Title: Bacteroides thetaiotaomicron whole-cell proteome in LB versus two chopped-meat broths under anaerobic growth

Bacteroides thetaiotaomicron, a dominant gut anaerobe, was grown anaerobically in three media: LB, a peptide-rich broth with little sugar, and two chopped-meat broths, one with added carbohydrates (CMcarb) and one with added glucose (CMgluc). Whole cells were digested with trypsin and analysed by LC-MS/MS, with proteins scored by spectral counts. The species relies on Sus-like systems, pairs of SusC-type outer-membrane transporters and SusD-type glycan-binding proteins, to take up glycans, and expresses them mainly when preferred sugars are scarce.

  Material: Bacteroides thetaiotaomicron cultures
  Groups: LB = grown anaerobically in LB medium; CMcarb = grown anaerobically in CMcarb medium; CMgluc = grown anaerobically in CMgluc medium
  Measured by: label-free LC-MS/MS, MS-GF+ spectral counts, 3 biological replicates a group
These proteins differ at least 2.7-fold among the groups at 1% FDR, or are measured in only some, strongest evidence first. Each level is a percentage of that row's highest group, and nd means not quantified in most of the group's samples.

  Urocanate hydratase (hutU); LB = 100, CMcarb = 3, CMgluc = nd
  Elongation factor G (BT_2167); LB = 100, CMcarb = 16, CMgluc = 6
  SusC homolog (BT_3788); LB = 100, CMcarb = 2, CMgluc = nd
  Endonuclease/exonuclease/phosphatase family (BT_3559); LB = 7, CMcarb = 81, CMgluc = 100
  SusD homolog (BT_3959); LB = 100, CMcarb = 3, CMgluc = 6
  Propionyl-CoA carboxylase beta chain (BT_1450); LB = 100, CMcarb = 10, CMgluc = 11
  Pyruvate carboxylase subunit B (BT_1697); LB = 100, CMcarb = 8, CMgluc = 5
  Biotin biosynthesis bifunctional protein BioAB (bioB); LB = 8, CMcarb = 100, CMgluc = 37
  SusC homolog (BT_3983); LB = 100, CMcarb = 5, CMgluc = 6
  Dipeptidyl peptidase IV (BT_3254); LB = 9, CMcarb = 96, CMgluc = 100
  Aminomethyltransferase (gcvT); LB = 100, CMcarb = 17, CMgluc = 5
  Rpn family recombination-promoting nuclease/putative transposase (BT_2030); LB = 8, CMcarb = 66, CMgluc = 100
  Formate acetyltransferase (BT_4738); LB = 15, CMcarb = 100, CMgluc = 96
  Glucan 1,4-alpha-glucosidase SusB (susB); LB = 26, CMcarb = 100, CMgluc = 8
  Dihydroorotase (BT_0250); LB = 100, CMcarb = 39, CMgluc = 10
  Uncharacterized protein (BT_1784); LB = 100, CMcarb = 17, CMgluc = 10
  KamA family protein (BT_4474); LB = 100, CMcarb = 6, CMgluc = nd
  Beta-galactosidase (BT_3340); LB = 100, CMcarb = 8, CMgluc = 14
  Biotin carboxylase (BT_1449); LB = 100, CMcarb = 10, CMgluc = 17
  Aminoglycoside phosphotransferase domain-containing protein (BT_4240); LB = 100, CMcarb = 19, CMgluc = 9
  DUF4302 domain-containing protein (BT_3961); LB = 100, CMcarb = 7, CMgluc = 8
  Flotillin-like protein (BT_4220); LB = 100, CMcarb = 17, CMgluc = 8
  Tyrosine phenol-lyase (BT_1492); LB = 100, CMcarb = 19, CMgluc = 14
  Galactose mutarotase-like protein (BT_3233); LB = 100, CMcarb = 17, CMgluc = 10
  Beta-hexosaminidase (BT_0459); LB = 100, CMcarb = nd, CMgluc = 9
  Transporter, AcrB/D/F family (BT_1694); LB = 100, CMcarb = 38, CMgluc = 11
  Putative UDP-N-acetylglucosamine 2-epimerase (BT_2944); LB = 15, CMcarb = 68, CMgluc = 100
  Glutamate dehydrogenase (BT_1973); LB = 100, CMcarb = 20, CMgluc = 19
  Formiminotransferase-cyclodeaminase (BT_2693); LB = 100, CMcarb = 10, CMgluc = 12
  Biotin carboxyl carrier protein (BT_1448); LB = 100, CMcarb = 10, CMgluc = 35
  2,6-beta-D-fructofuranosidase (BT_3082); LB = 100, CMcarb = 10, CMgluc = nd
  Putative alpha-1,2-mannosidase (BT_1878); LB = 100, CMcarb = 8, CMgluc = 12
  Peptidyl-dipeptidase (BT_4262); LB = 100, CMcarb = 40, CMgluc = 15
  Putative alanyl dipeptidyl peptidase (BT_1838); LB = 100, CMcarb = 9, CMgluc = 10
  PhoH-like protein (BT_1334); LB = 100, CMcarb = 41, CMgluc = 18
  Tetratricopeptide repeat family protein (BT_2663); LB = 17, CMcarb = 84, CMgluc = 100
  Phosphate butyryltransferase (BT_2551); LB = 100, CMcarb = 26, CMgluc = 14
  Probable butyrate kinase (buk); LB = 100, CMcarb = 10, CMgluc = nd
  SusC homolog (BT_3958); LB = 100, CMcarb = 10, CMgluc = 11
  Imidazolonepropionase (hutI); LB = 100, CMcarb = 17, CMgluc = 26
  Diaminopimelate decarboxylase (lysA); LB = 21, CMcarb = 81, CMgluc = 100
  Putative alpha-1,2-mannosidase (BT_3990); LB = 100, CMcarb = 12, CMgluc = 33
  Pyruvate phosphate dikinase (BT_0644); LB = 100, CMcarb = 36, CMgluc = 21
  tRNA uridine 5-carboxymethylaminomethyl modification enzyme MnmG (mnmG); LB = 18, CMcarb = 87, CMgluc = 100
  Ribonucleoside-diphosphate reductase alpha chain (BT_2145); LB = 100, CMcarb = 33, CMgluc = 28
  tRNA-specific 2-thiouridylase MnmA 1 (mnmA1); LB = 20, CMcarb = 100, CMgluc = 83
  Outer membrane porin F (BT_0418); LB = 100, CMcarb = 32, CMgluc = 29
  L-fucose isomerase (fucI); LB = 100, CMcarb = 20, CMgluc = 24
  Putative secretory protein (BT_3964); LB = 100, CMcarb = 13, CMgluc = 21
  3-isopropylmalate dehydrogenase (leuB); LB = 19, CMcarb = 100, CMgluc = 100
  Dipeptidyl-peptidase (BT_0236); LB = 24, CMcarb = 100, CMgluc = 90
  Ribosomal RNA small subunit methyltransferase H (rsmH); LB = 100, CMcarb = 78, CMgluc = 18
  Putative long-chain-fatty-acid--CoA ligase (BT_0684); LB = 15, CMcarb = 87, CMgluc = 100
  Lactaldehyde reductase (BT_3767); LB = 100, CMcarb = 23, CMgluc = 26
  ROK family transcriptional repressor, with glucokinase domain (BT_2493); LB = 100, CMcarb = 25, CMgluc = 26
  Large ribosomal subunit protein uL5 (rplE); LB = 25, CMcarb = 100, CMgluc = 89
  Acetolactate synthase large subunit (BT_2077); LB = 22, CMcarb = 82, CMgluc = 100
  Putative heat shock protein (BT_0565); LB = 100, CMcarb = 34, CMgluc = 35
  NAD-dependent epimerase/dehydratase (BT_4553); LB = 21, CMcarb = 77, CMgluc = 100
  Serine acetyltransferase (BT_3256); LB = 24, CMcarb = 96, CMgluc = 100
  tRNA (guanine-N(1)-)-methyltransferase (trmD); LB = 22, CMcarb = 81, CMgluc = 100
  tRNA modification GTPase MnmE (mnmE); LB = 80, CMcarb = 100, CMgluc = 19
  Transcriptional regulator (BT_2783); LB = 100, CMcarb = 34, CMgluc = 20
  Putative auxin-regulated protein (BT_3355); LB = 21, CMcarb = 88, CMgluc = 100
  ATP-dependent DNA helicase recQ (BT_3844); LB = 100, CMcarb = 66, CMgluc = 23
  DUF4923 domain-containing protein (BT_1084); LB = 24, CMcarb = 96, CMgluc = 100
  Putative phosphoserine phosphatase (BT_0832); LB = 27, CMcarb = 93, CMgluc = 100
  Small heat shock protein (BT_1104); LB = 100, CMcarb = 32, CMgluc = 39
  Putative ion-channel protein, putative oxidoreductase (BT_2679); LB = 26, CMcarb = 71, CMgluc = 100
  Beta-galactosidase (BT_4241); LB = 100, CMcarb = 31, CMgluc = 21
  Aspartokinase/homoserine dehydrogenase (BT_2403); LB = 30, CMcarb = 86, CMgluc = 100
  Nitroreductase (BT_3392); LB = 31, CMcarb = 92, CMgluc = 100
  Glutathione peroxidase (BT_3971); LB = 27, CMcarb = 100, CMgluc = 87
  Tetratricopeptide repeat (TPR) family protein (BT_0421); LB = 30, CMcarb = 88, CMgluc = 100
  Sulfopyruvate decarboxylase subunit beta (BT_1719); LB = 100, CMcarb = 31, CMgluc = 32
  Putative haloacid dehalogenase-like hydrolase (BT_4131); LB = 28, CMcarb = 69, CMgluc = 100
  Acetate kinase (ackA); LB = 100, CMcarb = 31, CMgluc = 30
  DNA-binding protein HU-beta (BT_2830); LB = 100, CMcarb = 34, CMgluc = 39
  Cysteine desulfurase (BT_3409); LB = 26, CMcarb = 86, CMgluc = 100
  Pantothenate synthetase (panC); LB = 87, CMcarb = 100, CMgluc = 28
  ATP-dependent Clp protease (BT_0898); LB = 27, CMcarb = 100, CMgluc = 62
  DUF4251 domain-containing protein (BT_1072); LB = 86, CMcarb = 34, CMgluc = 100
  Trk system K+ uptake protein trkA (BT_4098); LB = 31, CMcarb = 96, CMgluc = 100
  UDP-N-acetylmuramoylalanine--D-glutamate ligase (murD); LB = 100, CMcarb = 70, CMgluc = 31
  DUF5689 domain-containing protein (BT_3561); LB = 100, CMcarb = 34, CMgluc = 38
  Cysteine synthase (BT_3080); LB = 34, CMcarb = 100, CMgluc = 80
  Small ribosomal subunit protein uS8 (rpsH); LB = 30, CMcarb = 79, CMgluc = 100
  Putative rubrerythrin (BT_0216); LB = 100, CMcarb = 37, CMgluc = 39
  Glucose-1-phosphate thymidylyltransferase (BT_2017); LB = 35, CMcarb = 71, CMgluc = 100
  Elongation factor 4 (lepA); LB = 35, CMcarb = 100, CMgluc = 97
  Nucleoside diphosphate kinase (BT_3925); LB = 100, CMcarb = 36, CMgluc = 41
  Metallopeptidase family M24, putative Xaa-Pro dipeptidase (BT_1974); LB = 100, CMcarb = 69, CMgluc = 36
  Putative bacterioferritin co-migratory protein (BT_4611); LB = 35, CMcarb = 100, CMgluc = 63
  Peptidase (BT_0149); LB = 37, CMcarb = 62, CMgluc = 100
  Putative metal dependent hydrolase (BT_1578); LB = 37, CMcarb = 72, CMgluc = 100
  Sulfate adenylyltransferase subunit 1 (cysN); LB = 36, CMcarb = 100, CMgluc = 45
  Lipoamide acyltransferase component of branched-chain alpha-keto acid dehydrogenase complex (BT_0311); LB = 37, CMcarb = 73, CMgluc = 100

In LB, histidine degradation enzymes (urocanate hydratase, formiminotransferase-cyclodeaminase), several SusC/SusD homologs and the subunits of biotin-dependent propionyl-CoA and pyruvate carboxylases peak. This fits growth on amino acids and peptides without a preferred sugar. The glucoamylase SusB peaks in the carbohydrate broth, and biotin synthase and formate acetyltransferase are higher in both chopped-meat media than in LB; spectral counts are coarse for low-abundance proteins.